== Proteins in crosslinked chromatin preparations of human BLaER1 cells during B-cell-to-macrophage transdifferentiation, with and without SUMOylation inhibition [1-138 of 554] ==

BLaER1 is a human B-cell leukemia line that carries CEBPA fused to the estrogen receptor hormone-binding domain. Adding beta-estradiol with IL-3 and CSF-1 moves the fusion into the nucleus and starts conversion into macrophage-like cells. Cells were sampled before induction and 6 and 24 h after it, each with DMSO vehicle or a 24 h pre-treatment with ML-792, a selective inhibitor of the SUMO-activating enzyme E1. Proteins came from formaldehyde-crosslinked, sonicated chromatin preparations and were digested by protein aggregation capture.

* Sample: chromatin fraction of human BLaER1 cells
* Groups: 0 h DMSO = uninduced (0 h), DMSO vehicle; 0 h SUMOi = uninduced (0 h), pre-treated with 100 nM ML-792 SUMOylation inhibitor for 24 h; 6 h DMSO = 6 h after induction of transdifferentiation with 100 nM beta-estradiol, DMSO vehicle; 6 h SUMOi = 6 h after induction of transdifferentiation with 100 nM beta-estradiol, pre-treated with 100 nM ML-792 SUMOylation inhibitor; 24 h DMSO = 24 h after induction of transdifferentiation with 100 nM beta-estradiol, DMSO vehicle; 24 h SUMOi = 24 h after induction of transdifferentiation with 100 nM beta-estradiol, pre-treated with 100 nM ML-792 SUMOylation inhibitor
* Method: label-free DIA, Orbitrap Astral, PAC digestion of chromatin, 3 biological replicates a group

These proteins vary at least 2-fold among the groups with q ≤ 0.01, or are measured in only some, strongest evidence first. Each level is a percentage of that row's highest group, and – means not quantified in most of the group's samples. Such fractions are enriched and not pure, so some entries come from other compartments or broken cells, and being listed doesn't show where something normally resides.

ALOX5AP (Arachidonate 5-lipoxygenase-activating protein): 0 h DMSO = –, 0 h SUMOi = –, 6 h DMSO = 2, 6 h SUMOi = 2, 24 h DMSO = 100, 24 h SUMOi = 37; S100A8 (Protein S100-A8): 0 h DMSO = 2, 0 h SUMOi = –, 6 h DMSO = 7, 6 h SUMOi = 3, 24 h DMSO = 100, 24 h SUMOi = 91; ITGB2 (Integrin beta-2): 0 h DMSO = 7, 0 h SUMOi = 9, 6 h DMSO = 13, 6 h SUMOi = 16, 24 h DMSO = 100, 24 h SUMOi = 47; S100A9 (Protein S100-A9): 0 h DMSO = 4, 0 h SUMOi = 5, 6 h DMSO = 11, 6 h SUMOi = 10, 24 h DMSO = 100, 24 h SUMOi = 87; ANXA1 (Annexin A1): 0 h DMSO = –, 0 h SUMOi = –, 6 h DMSO = 3, 6 h SUMOi = 3, 24 h DMSO = 19, 24 h SUMOi = 100; PSAP (Prosaposin): 0 h DMSO = 6, 0 h SUMOi = 11, 6 h DMSO = 26, 6 h SUMOi = 22, 24 h DMSO = 100, 24 h SUMOi = 58; LGALS1 (Galectin-1): 0 h DMSO = 10, 0 h SUMOi = 8, 6 h DMSO = 15, 6 h SUMOi = 14, 24 h DMSO = 64, 24 h SUMOi = 100; RBM38 (RNA-binding protein 38): 0 h DMSO = 11, 0 h SUMOi = 10, 6 h DMSO = 44, 6 h SUMOi = 25, 24 h DMSO = 100, 24 h SUMOi = 55; FTH1 (Ferritin heavy chain): 0 h DMSO = 9, 0 h SUMOi = 10, 6 h DMSO = 13, 6 h SUMOi = 18, 24 h DMSO = 68, 24 h SUMOi = 100; EBF1 (Transcription factor COE1): 0 h DMSO = 100, 0 h SUMOi = 92, 6 h DMSO = 73, 6 h SUMOi = 54, 24 h DMSO = 19, 24 h SUMOi = 11; ZYX (Zyxin): 0 h DMSO = 15, 0 h SUMOi = 12, 6 h DMSO = 28, 6 h SUMOi = 23, 24 h DMSO = 100, 24 h SUMOi = 55; PLEK (Pleckstrin): 0 h DMSO = 9, 0 h SUMOi = 8, 6 h DMSO = 33, 6 h SUMOi = 22, 24 h DMSO = 100, 24 h SUMOi = 25; ANXA2 (Annexin A2): 0 h DMSO = 13, 0 h SUMOi = 13, 6 h DMSO = 20, 6 h SUMOi = 22, 24 h DMSO = 49, 24 h SUMOi = 100.
LAIR1 (Leukocyte-associated immunoglobulin-like receptor 1): 0 h DMSO = 3, 0 h SUMOi = 5, 6 h DMSO = 7, 6 h SUMOi = 17, 24 h DMSO = 61, 24 h SUMOi = 100; S100A11 (Protein S100-A11): 0 h DMSO = 13, 0 h SUMOi = 12, 6 h DMSO = 14, 6 h SUMOi = 18, 24 h DMSO = 52, 24 h SUMOi = 100; DNTT (DNA nucleotidylexotransferase): 0 h DMSO = 100, 0 h SUMOi = 95, 6 h DMSO = 56, 6 h SUMOi = 71, 24 h DMSO = 17, 24 h SUMOi = 11; APBB1IP (Amyloid beta A4 precursor protein-binding family B member 1-interacting protein): 0 h DMSO = 25, 0 h SUMOi = 17, 6 h DMSO = 35, 6 h SUMOi = 29, 24 h DMSO = 100, 24 h SUMOi = 92; NHERF1 (Na(+)/H(+) exchange regulatory cofactor NHE-RF1): 0 h DMSO = 15, 0 h SUMOi = 17, 6 h DMSO = 30, 6 h SUMOi = 32, 24 h DMSO = 100, 24 h SUMOi = 90; SNCA (Alpha-synuclein): 0 h DMSO = 16, 0 h SUMOi = 17, 6 h DMSO = 51, 6 h SUMOi = 47, 24 h DMSO = 100, 24 h SUMOi = 97; METTL9 (Protein-L-histidine N-pros-methyltransferase): 0 h DMSO = 12, 0 h SUMOi = 11, 6 h DMSO = 9, 6 h SUMOi = 25, 24 h DMSO = 92, 24 h SUMOi = 100; COTL1 (Coactosin-like protein): 0 h DMSO = 16, 0 h SUMOi = 17, 6 h DMSO = 13, 6 h SUMOi = 23, 24 h DMSO = 100, 24 h SUMOi = 90; ACSL1 (Long-chain-fatty-acid--CoA ligase 1): 0 h DMSO = 7, 0 h SUMOi = 13, 6 h DMSO = 15, 6 h SUMOi = 22, 24 h DMSO = 42, 24 h SUMOi = 100; KCTD12 (BTB/POZ domain-containing protein KCTD12): 0 h DMSO = 16, 0 h SUMOi = 13, 6 h DMSO = 18, 6 h SUMOi = 25, 24 h DMSO = 85, 24 h SUMOi = 100; BLK (Tyrosine-protein kinase Blk): 0 h DMSO = 100, 0 h SUMOi = 94, 6 h DMSO = 47, 6 h SUMOi = 53, 24 h DMSO = 14, 24 h SUMOi = 14; PDCD4 (Programmed cell death protein 4): 0 h DMSO = 16, 0 h SUMOi = 30, 6 h DMSO = 18, 6 h SUMOi = 32, 24 h DMSO = 100, 24 h SUMOi = 82; SOD2 (Superoxide dismutase [Mn], mitochondrial): 0 h DMSO = 16, 0 h SUMOi = 18, 6 h DMSO = 35, 6 h SUMOi = 32, 24 h DMSO = 100, 24 h SUMOi = 86.
FMNL1 (Formin-like protein 1): 0 h DMSO = 22, 0 h SUMOi = 23, 6 h DMSO = 26, 6 h SUMOi = 31, 24 h DMSO = 100, 24 h SUMOi = 90; HEXIM1 (Protein HEXIM1): 0 h DMSO = 19, 0 h SUMOi = 21, 6 h DMSO = 22, 6 h SUMOi = 32, 24 h DMSO = 79, 24 h SUMOi = 100; CEBPA (CCAAT/enhancer-binding protein alpha): 0 h DMSO = 86, 0 h SUMOi = 100, 6 h DMSO = 39, 6 h SUMOi = 24, 24 h DMSO = 26, 24 h SUMOi = 19; TMSB4X (Thymosin beta-4): 0 h DMSO = 20, 0 h SUMOi = 22, 6 h DMSO = 42, 6 h SUMOi = 39, 24 h DMSO = 82, 24 h SUMOi = 100; PLIN2 (Perilipin-2): 0 h DMSO = 18, 0 h SUMOi = 25, 6 h DMSO = 38, 6 h SUMOi = 65, 24 h DMSO = 44, 24 h SUMOi = 100; IKZF1 (DNA-binding protein Ikaros): 0 h DMSO = 100, 0 h SUMOi = 96, 6 h DMSO = 94, 6 h SUMOi = 68, 24 h DMSO = 54, 24 h SUMOi = 18; LCP1 (Plastin-2): 0 h DMSO = 26, 0 h SUMOi = 22, 6 h DMSO = 42, 6 h SUMOi = 36, 24 h DMSO = 100, 24 h SUMOi = 98; MEF2C (Myocyte-specific enhancer factor 2C): 0 h DMSO = 100, 0 h SUMOi = 85, 6 h DMSO = 58, 6 h SUMOi = 48, 24 h DMSO = 32, 24 h SUMOi = 14; SERPINH1 (Serpin H1): 0 h DMSO = 24, 0 h SUMOi = 49, 6 h DMSO = 26, 6 h SUMOi = 66, 24 h DMSO = 27, 24 h SUMOi = 100; CTSD (Cathepsin D): 0 h DMSO = 10, 0 h SUMOi = 10, 6 h DMSO = 23, 6 h SUMOi = 22, 24 h DMSO = 44, 24 h SUMOi = 100; IGLL1 (Immunoglobulin lambda-like polypeptide 1): 0 h DMSO = 100, 0 h SUMOi = 78, 6 h DMSO = 96, 6 h SUMOi = 71, 24 h DMSO = 15, 24 h SUMOi = 9; HIP1 (Huntingtin-interacting protein 1): 0 h DMSO = 12, 0 h SUMOi = 13, 6 h DMSO = 18, 6 h SUMOi = 17, 24 h DMSO = 32, 24 h SUMOi = 100; EVI2B (Protein EVI2B): 0 h DMSO = 11, 0 h SUMOi = 11, 6 h DMSO = 33, 6 h SUMOi = 38, 24 h DMSO = 42, 24 h SUMOi = 100.
SERPINB8 (Serpin B8): 0 h DMSO = 14, 0 h SUMOi = 17, 6 h DMSO = 39, 6 h SUMOi = 39, 24 h DMSO = 100, 24 h SUMOi = 94; SDCBP (Syntenin-1): 0 h DMSO = 24, 0 h SUMOi = 30, 6 h DMSO = 33, 6 h SUMOi = 47, 24 h DMSO = 100, 24 h SUMOi = 98; TNFAIP2 (Tumor necrosis factor alpha-induced protein 2): 0 h DMSO = 15, 0 h SUMOi = 33, 6 h DMSO = 15, 6 h SUMOi = 34, 24 h DMSO = 28, 24 h SUMOi = 100; IRAG2 (Inositol 1,4,5-triphosphate receptor associated 2): 0 h DMSO = 100, 0 h SUMOi = 92, 6 h DMSO = 80, 6 h SUMOi = 75, 24 h DMSO = 37, 24 h SUMOi = 29; NR3C1 (Glucocorticoid receptor): 0 h DMSO = 18, 0 h SUMOi = 27, 6 h DMSO = 24, 6 h SUMOi = 38, 24 h DMSO = 37, 24 h SUMOi = 100; RFLNB (Refilin-B): 0 h DMSO = –, 0 h SUMOi = –, 6 h DMSO = –, 6 h SUMOi = 11, 24 h DMSO = 100, 24 h SUMOi = 60; PLS3 (Plastin-3): 0 h DMSO = 76, 0 h SUMOi = 49, 6 h DMSO = 100, 6 h SUMOi = 53, 24 h DMSO = 48, 24 h SUMOi = 27; SPI1 (Transcription factor PU.1): 0 h DMSO = 9, 0 h SUMOi = 15, 6 h DMSO = 22, 6 h SUMOi = 13, 24 h DMSO = 100, 24 h SUMOi = 36; LEF1 (Lymphoid enhancer-binding factor 1): 0 h DMSO = 81, 0 h SUMOi = 88, 6 h DMSO = 68, 6 h SUMOi = 100, 24 h DMSO = 19, 24 h SUMOi = 30; OGFRL1 (Opioid growth factor receptor-like protein 1): 0 h DMSO = 13, 0 h SUMOi = 15, 6 h DMSO = 17, 6 h SUMOi = 32, 24 h DMSO = 31, 24 h SUMOi = 100; EFHD2 (EF-hand domain-containing protein D2): 0 h DMSO = 32, 0 h SUMOi = 30, 6 h DMSO = 49, 6 h SUMOi = 45, 24 h DMSO = 100, 24 h SUMOi = 69; LCP2 (Lymphocyte cytosolic protein 2): 0 h DMSO = 24, 0 h SUMOi = 24, 6 h DMSO = 43, 6 h SUMOi = 34, 24 h DMSO = 100, 24 h SUMOi = 40; IRF2BPL (Probable E3 ubiquitin-protein ligase IRF2BPL): 0 h DMSO = 14, 0 h SUMOi = 17, 6 h DMSO = 26, 6 h SUMOi = 16, 24 h DMSO = 48, 24 h SUMOi = 100.
MT-ATP8 (ATP synthase F(0) complex subunit 8): 0 h DMSO = –, 0 h SUMOi = 1, 6 h DMSO = –, 6 h SUMOi = 38, 24 h DMSO = 18, 24 h SUMOi = 100; SNTB1 (Beta-1-syntrophin): 0 h DMSO = 16, 0 h SUMOi = 14, 6 h DMSO = 43, 6 h SUMOi = 26, 24 h DMSO = 100, 24 h SUMOi = 63; TCF3 (Transcription factor E2-alpha): 0 h DMSO = 100, 0 h SUMOi = 69, 6 h DMSO = 94, 6 h SUMOi = 72, 24 h DMSO = 28, 24 h SUMOi = 24; PAG1 (Phosphoprotein associated with glycosphingolipid-enriched microdomains 1): 0 h DMSO = 12, 0 h SUMOi = –, 6 h DMSO = 38, 6 h SUMOi = 26, 24 h DMSO = 79, 24 h SUMOi = 100; PRKCD (Protein kinase C delta type): 0 h DMSO = 26, 0 h SUMOi = 23, 6 h DMSO = 28, 6 h SUMOi = 29, 24 h DMSO = 100, 24 h SUMOi = 52; SH3GLB1 (Endophilin-B1): 0 h DMSO = 25, 0 h SUMOi = 29, 6 h DMSO = 39, 6 h SUMOi = 46, 24 h DMSO = 59, 24 h SUMOi = 100; IKBIP (Inhibitor of nuclear factor kappa-B kinase-interacting protein): 0 h DMSO = 21, 0 h SUMOi = 22, 6 h DMSO = 30, 6 h SUMOi = 38, 24 h DMSO = 29, 24 h SUMOi = 100; TPD52L2 (Tumor protein D54): 0 h DMSO = 28, 0 h SUMOi = 28, 6 h DMSO = 40, 6 h SUMOi = 40, 24 h DMSO = 100, 24 h SUMOi = 100; CAP2 (Adenylyl cyclase-associated protein 2): 0 h DMSO = 14, 0 h SUMOi = 28, 6 h DMSO = 31, 6 h SUMOi = 40, 24 h DMSO = 69, 24 h SUMOi = 100; RAB27A (Ras-related protein Rab-27A): 0 h DMSO = 22, 0 h SUMOi = 14, 6 h DMSO = 18, 6 h SUMOi = 32, 24 h DMSO = 57, 24 h SUMOi = 100; S100A13 (Protein S100-A13): 0 h DMSO = 15, 0 h SUMOi = 20, 6 h DMSO = 22, 6 h SUMOi = 29, 24 h DMSO = 79, 24 h SUMOi = 100; FAM107B (Protein FAM107B): 0 h DMSO = 27, 0 h SUMOi = 27, 6 h DMSO = 56, 6 h SUMOi = 45, 24 h DMSO = 79, 24 h SUMOi = 100; LYZ (Lysozyme C): 0 h DMSO = 9, 0 h SUMOi = –, 6 h DMSO = 15, 6 h SUMOi = –, 24 h DMSO = 16, 24 h SUMOi = 100.
LTA4H (Leukotriene A-4 hydrolase): 0 h DMSO = 27, 0 h SUMOi = 27, 6 h DMSO = 27, 6 h SUMOi = 36, 24 h DMSO = 60, 24 h SUMOi = 100; FTL (Ferritin light chain): 0 h DMSO = 21, 0 h SUMOi = 15, 6 h DMSO = 33, 6 h SUMOi = 27, 24 h DMSO = 63, 24 h SUMOi = 100; TOM1 (Target of Myb1 membrane trafficking protein): 0 h DMSO = 17, 0 h SUMOi = 19, 6 h DMSO = 23, 6 h SUMOi = 25, 24 h DMSO = 36, 24 h SUMOi = 100; NDUFB9 (NADH dehydrogenase [ubiquinone] 1 beta subcomplex subunit 9): 0 h DMSO = 24, 0 h SUMOi = 32, 6 h DMSO = 61, 6 h SUMOi = 69, 24 h DMSO = 74, 24 h SUMOi = 100; GLRX (Glutaredoxin-1): 0 h DMSO = 32, 0 h SUMOi = 27, 6 h DMSO = 63, 6 h SUMOi = 48, 24 h DMSO = 100, 24 h SUMOi = 87; IL16 (Pro-interleukin-16): 0 h DMSO = 16, 0 h SUMOi = 19, 6 h DMSO = 36, 6 h SUMOi = 15, 24 h DMSO = 100, 24 h SUMOi = 30; DBI (Acyl-CoA-binding protein): 0 h DMSO = 31, 0 h SUMOi = 31, 6 h DMSO = 68, 6 h SUMOi = 51, 24 h DMSO = 100, 24 h SUMOi = 98; ITM2B (Integral membrane protein 2B): 0 h DMSO = 14, 0 h SUMOi = 23, 6 h DMSO = 35, 6 h SUMOi = 100, 24 h DMSO = 59, 24 h SUMOi = 87; ADAM17 (Disintegrin and metalloproteinase domain-containing protein 17): 0 h DMSO = 25, 0 h SUMOi = 22, 6 h DMSO = 44, 6 h SUMOi = 50, 24 h DMSO = 83, 24 h SUMOi = 100; CST7 (Cystatin-F): 0 h DMSO = 13, 0 h SUMOi = –, 6 h DMSO = 27, 6 h SUMOi = 57, 24 h DMSO = 92, 24 h SUMOi = 100; PROSER2 (Proline and serine-rich protein 2): 0 h DMSO = 92, 0 h SUMOi = 100, 6 h DMSO = 10, 6 h SUMOi = –, 24 h DMSO = –, 24 h SUMOi = –; ACTN1 (Alpha-actinin-1): 0 h DMSO = 39, 0 h SUMOi = 37, 6 h DMSO = 53, 6 h SUMOi = 54, 24 h DMSO = 90, 24 h SUMOi = 100; ESR1 (Estrogen receptor): 0 h DMSO = 100, 0 h SUMOi = 97, 6 h DMSO = 39, 6 h SUMOi = 25, 24 h DMSO = 29, 24 h SUMOi = 25.
CYTH1 (Cytohesin-1): 0 h DMSO = 31, 0 h SUMOi = 25, 6 h DMSO = 31, 6 h SUMOi = 51, 24 h DMSO = 100, 24 h SUMOi = 84; MRPL17 (Large ribosomal subunit protein bL17m): 0 h DMSO = 43, 0 h SUMOi = 25, 6 h DMSO = 61, 6 h SUMOi = 58, 24 h DMSO = 80, 24 h SUMOi = 100; PTPN6 (Tyrosine-protein phosphatase non-receptor type 6): 0 h DMSO = 90, 0 h SUMOi = 100, 6 h DMSO = 62, 6 h SUMOi = 73, 24 h DMSO = 35, 24 h SUMOi = 35; ERG (Transcriptional regulator ERG): 0 h DMSO = 94, 0 h SUMOi = 100, 6 h DMSO = 91, 6 h SUMOi = 48, 24 h DMSO = 39, 24 h SUMOi = 25; LASP1 (LIM and SH3 domain protein 1): 0 h DMSO = 36, 0 h SUMOi = 37, 6 h DMSO = 38, 6 h SUMOi = 41, 24 h DMSO = 100, 24 h SUMOi = 90; FPGS (Folylpolyglutamate synthase, mitochondrial): 0 h DMSO = 93, 0 h SUMOi = 100, 6 h DMSO = 79, 6 h SUMOi = 67, 24 h DMSO = 25, 24 h SUMOi = 27; COX6C (Cytochrome c oxidase subunit 6C): 0 h DMSO = 35, 0 h SUMOi = 41, 6 h DMSO = 85, 6 h SUMOi = 90, 24 h DMSO = 70, 24 h SUMOi = 100; TOP2B (DNA topoisomerase 2-beta): 0 h DMSO = 100, 0 h SUMOi = 95, 6 h DMSO = 68, 6 h SUMOi = 67, 24 h DMSO = 44, 24 h SUMOi = 33; PYCARD (Apoptosis-associated speck-like protein containing a CARD): 0 h DMSO = 35, 0 h SUMOi = 35, 6 h DMSO = 49, 6 h SUMOi = 45, 24 h DMSO = 100, 24 h SUMOi = 93; FLNA (Filamin-A): 0 h DMSO = 38, 0 h SUMOi = 41, 6 h DMSO = 53, 6 h SUMOi = 51, 24 h DMSO = 97, 24 h SUMOi = 100; GZMA (Granzyme A): 0 h DMSO = 93, 0 h SUMOi = 81, 6 h DMSO = 100, 6 h SUMOi = 56, 24 h DMSO = 43, 24 h SUMOi = 28; MSN (Moesin): 0 h DMSO = 41, 0 h SUMOi = 41, 6 h DMSO = 49, 6 h SUMOi = 53, 24 h DMSO = 76, 24 h SUMOi = 100; UQCRB (Cytochrome b-c1 complex subunit 7): 0 h DMSO = 31, 0 h SUMOi = 38, 6 h DMSO = 59, 6 h SUMOi = 59, 24 h DMSO = 70, 24 h SUMOi = 100.
SEPTIN1 (Septin-1): 0 h DMSO = 95, 0 h SUMOi = 100, 6 h DMSO = 78, 6 h SUMOi = 76, 24 h DMSO = 33, 24 h SUMOi = 32; EIF4EBP1 (Eukaryotic translation initiation factor 4E-binding protein 1): 0 h DMSO = 28, 0 h SUMOi = 19, 6 h DMSO = 30, 6 h SUMOi = 35, 24 h DMSO = 70, 24 h SUMOi = 100; CD44 (CD44 antigen): 0 h DMSO = 33, 0 h SUMOi = 31, 6 h DMSO = 59, 6 h SUMOi = 52, 24 h DMSO = 87, 24 h SUMOi = 100; BASP1 (Brain acid soluble protein 1): 0 h DMSO = 17, 0 h SUMOi = 24, 6 h DMSO = 33, 6 h SUMOi = 41, 24 h DMSO = 46, 24 h SUMOi = 100; PGAM1 (Phosphoglycerate mutase 1): 0 h DMSO = 35, 0 h SUMOi = 34, 6 h DMSO = 61, 6 h SUMOi = 55, 24 h DMSO = 98, 24 h SUMOi = 100; PPA1 (Inorganic pyrophosphatase): 0 h DMSO = 34, 0 h SUMOi = 36, 6 h DMSO = 45, 6 h SUMOi = 47, 24 h DMSO = 46, 24 h SUMOi = 100; CTSB (Cathepsin B): 0 h DMSO = 7, 0 h SUMOi = –, 6 h DMSO = 15, 6 h SUMOi = –, 24 h DMSO = 100, 24 h SUMOi = 33; P4HB (Protein disulfide-isomerase): 0 h DMSO = 33, 0 h SUMOi = 35, 6 h DMSO = 53, 6 h SUMOi = 64, 24 h DMSO = 64, 24 h SUMOi = 100; CA2 (Carbonic anhydrase 2): 0 h DMSO = 13, 0 h SUMOi = –, 6 h DMSO = –, 6 h SUMOi = –, 24 h DMSO = –, 24 h SUMOi = 100; NDRG1 (Protein NDRG1): 0 h DMSO = –, 0 h SUMOi = 15, 6 h DMSO = 16, 6 h SUMOi = 23, 24 h DMSO = 19, 24 h SUMOi = 100; SLC25A24 (Mitochondrial adenyl nucleotide antiporter SLC25A24): 0 h DMSO = 27, 0 h SUMOi = 38, 6 h DMSO = 40, 6 h SUMOi = 64, 24 h DMSO = 60, 24 h SUMOi = 100; DPYSL4 (Dihydropyrimidinase-related protein 4): 0 h DMSO = 90, 0 h SUMOi = 100, 6 h DMSO = 63, 6 h SUMOi = 86, 24 h DMSO = 39, 24 h SUMOi = 31; IGF2R (Cation-independent mannose-6-phosphate receptor): 0 h DMSO = 36, 0 h SUMOi = 39, 6 h DMSO = 41, 6 h SUMOi = 47, 24 h DMSO = 50, 24 h SUMOi = 100.
HMGCS1 (Hydroxymethylglutaryl-CoA synthase, cytoplasmic): 0 h DMSO = 49, 0 h SUMOi = 52, 6 h DMSO = 54, 6 h SUMOi = 100, 24 h DMSO = 33, 24 h SUMOi = 72; HLA-B (HLA class I histocompatibility antigen, B alpha chain): 0 h DMSO = 29, 0 h SUMOi = 36, 6 h DMSO = 54, 6 h SUMOi = 64, 24 h DMSO = 57, 24 h SUMOi = 100; UBASH3B (Ubiquitin-associated and SH3 domain-containing protein B): 0 h DMSO = 100, 0 h SUMOi = 81, 6 h DMSO = 66, 6 h SUMOi = 57, 24 h DMSO = 41, 24 h SUMOi = 27; SH3BGRL3 (SH3 domain-binding glutamic acid-rich-like protein 3): 0 h DMSO = 31, 0 h SUMOi = 32, 6 h DMSO = 56, 6 h SUMOi = 43, 24 h DMSO = 98, 24 h SUMOi = 100; RTN4 (Reticulon-4): 0 h DMSO = 38, 0 h SUMOi = 36, 6 h DMSO = 79, 6 h SUMOi = 81, 24 h DMSO = 100, 24 h SUMOi = 96; FYTTD1 (UAP56-interacting factor): 0 h DMSO = 35, 0 h SUMOi = 27, 6 h DMSO = 59, 6 h SUMOi = 45, 24 h DMSO = 100, 24 h SUMOi = 33; TALDO1 (Transaldolase): 0 h DMSO = 39, 0 h SUMOi = 38, 6 h DMSO = 60, 6 h SUMOi = 55, 24 h DMSO = 84, 24 h SUMOi = 100; M6PR (Cation-dependent mannose-6-phosphate receptor): 0 h DMSO = 26, 0 h SUMOi = 35, 6 h DMSO = 37, 6 h SUMOi = 54, 24 h DMSO = 68, 24 h SUMOi = 100; THEM6 (Protein THEM6): 0 h DMSO = 100, 0 h SUMOi = 94, 6 h DMSO = 62, 6 h SUMOi = 73, 24 h DMSO = 47, 24 h SUMOi = 13; CALD1 (Caldesmon): 0 h DMSO = 84, 0 h SUMOi = 91, 6 h DMSO = 100, 6 h SUMOi = 85, 24 h DMSO = 49, 24 h SUMOi = 38; CORO1B (Coronin-1B): 0 h DMSO = 39, 0 h SUMOi = 61, 6 h DMSO = 33, 6 h SUMOi = 47, 24 h DMSO = 69, 24 h SUMOi = 100; PTPRE (Receptor-type tyrosine-protein phosphatase epsilon): 0 h DMSO = 35, 0 h SUMOi = 28, 6 h DMSO = 38, 6 h SUMOi = 51, 24 h DMSO = 100, 24 h SUMOi = 61; BYSL (Bystin): 0 h DMSO = 100, 0 h SUMOi = 78, 6 h DMSO = 74, 6 h SUMOi = 81, 24 h DMSO = 42, 24 h SUMOi = 38.
ASF1B (Histone chaperone ASF1B): 0 h DMSO = 31, 0 h SUMOi = 26, 6 h DMSO = 43, 6 h SUMOi = 48, 24 h DMSO = 100, 24 h SUMOi = 56; MADD (MAP kinase-activating death domain protein): 0 h DMSO = 16, 0 h SUMOi = –, 6 h DMSO = –, 6 h SUMOi = –, 24 h DMSO = 57, 24 h SUMOi = 100; SORBS1 (Sorbin and SH3 domain-containing protein 1): 0 h DMSO = 100, 0 h SUMOi = 89, 6 h DMSO = 86, 6 h SUMOi = 66, 24 h DMSO = 37, 24 h SUMOi = 31; GPR84 (G-protein coupled receptor 84): 0 h DMSO = –, 0 h SUMOi = –, 6 h DMSO = –, 6 h SUMOi = 16, 24 h DMSO = 100, 24 h SUMOi = 44; CSTB (Cystatin-B): 0 h DMSO = 36, 0 h SUMOi = 31, 6 h DMSO = 63, 6 h SUMOi = 45, 24 h DMSO = 86, 24 h SUMOi = 100; RPL7 (Large ribosomal subunit protein uL30): 0 h DMSO = 100, 0 h SUMOi = 97, 6 h DMSO = 80, 6 h SUMOi = 85, 24 h DMSO = 59, 24 h SUMOi = 39; UBE2K (Ubiquitin-conjugating enzyme E2 K): 0 h DMSO = 43, 0 h SUMOi = 35, 6 h DMSO = 61, 6 h SUMOi = 57, 24 h DMSO = 67, 24 h SUMOi = 100; HEXB (Beta-hexosaminidase subunit beta): 0 h DMSO = 29, 0 h SUMOi = 25, 6 h DMSO = 70, 6 h SUMOi = 34, 24 h DMSO = 100, 24 h SUMOi = 67; RPS5 (Small ribosomal subunit protein uS7): 0 h DMSO = 47, 0 h SUMOi = 42, 6 h DMSO = 81, 6 h SUMOi = 77, 24 h DMSO = 79, 24 h SUMOi = 100; CD74 (HLA class II histocompatibility antigen gamma chain): 0 h DMSO = 91, 0 h SUMOi = 86, 6 h DMSO = 91, 6 h SUMOi = 100, 24 h DMSO = 39, 24 h SUMOi = 42; PTDSS1 (Phosphatidylserine synthase 1): 0 h DMSO = 81, 0 h SUMOi = 100, 6 h DMSO = 63, 6 h SUMOi = 91, 24 h DMSO = 62, 24 h SUMOi = 29; CPPED1 (Serine/threonine-protein phosphatase CPPED1): 0 h DMSO = 30, 0 h SUMOi = 21, 6 h DMSO = 52, 6 h SUMOi = 36, 24 h DMSO = 100, 24 h SUMOi = 78; PRKCSH (Glucosidase 2 subunit beta): 0 h DMSO = 35, 0 h SUMOi = 40, 6 h DMSO = 62, 6 h SUMOi = 67, 24 h DMSO = 79, 24 h SUMOi = 100.
VAT1 (Synaptic vesicle membrane protein VAT-1 homolog): 0 h DMSO = 35, 0 h SUMOi = 39, 6 h DMSO = 49, 6 h SUMOi = 55, 24 h DMSO = 91, 24 h SUMOi = 100; ZAP70 (Tyrosine-protein kinase ZAP-70): 0 h DMSO = 100, 0 h SUMOi = 88, 6 h DMSO = 78, 6 h SUMOi = 59, 24 h DMSO = 59, 24 h SUMOi = 32; FAIM (Fas apoptotic inhibitory molecule 1): 0 h DMSO = 100, 0 h SUMOi = 91, 6 h DMSO = 96, 6 h SUMOi = 88, 24 h DMSO = 33, 24 h SUMOi = 49; AHNAK (Neuroblast differentiation-associated protein AHNAK): 0 h DMSO = –, 0 h SUMOi = –, 6 h DMSO = 32, 6 h SUMOi = –, 24 h DMSO = 24, 24 h SUMOi = 100; COX6B1 (Cytochrome c oxidase subunit 6B1): 0 h DMSO = 25, 0 h SUMOi = 42, 6 h DMSO = 52, 6 h SUMOi = 66, 24 h DMSO = 67, 24 h SUMOi = 100; MPP1 (55 kDa erythrocyte membrane protein): 0 h DMSO = 100, 0 h SUMOi = 94, 6 h DMSO = 76, 6 h SUMOi = 82, 24 h DMSO = 95, 24 h SUMOi = 32; LAT2 (Linker for activation of T-cells family member 2): 0 h DMSO = 62, 0 h SUMOi = 59, 6 h DMSO = 73, 6 h SUMOi = 70, 24 h DMSO = 100, 24 h SUMOi = 22; ITGB1 (Integrin beta-1): 0 h DMSO = 36, 0 h SUMOi = 51, 6 h DMSO = 59, 6 h SUMOi = 71, 24 h DMSO = 90, 24 h SUMOi = 100.

B-cell identity proteins such as EBF1, DNTT and BLK fall steadily over the time course, while myeloid proteins such as S100A8, S100A9, ITGB2, ALOX5AP and prosaposin climb to their highest at 24 h. Several macrophage-associated proteins, including annexin A1, galectin-1, ferritin heavy chain, LAIR1 and the lipid-metabolism enzyme ACSL1, peak at 24 h with ML-792 rather than with vehicle. The material is a crude crosslinked cell preparation rather than purified chromatin, so many cytoplasmic proteins are included.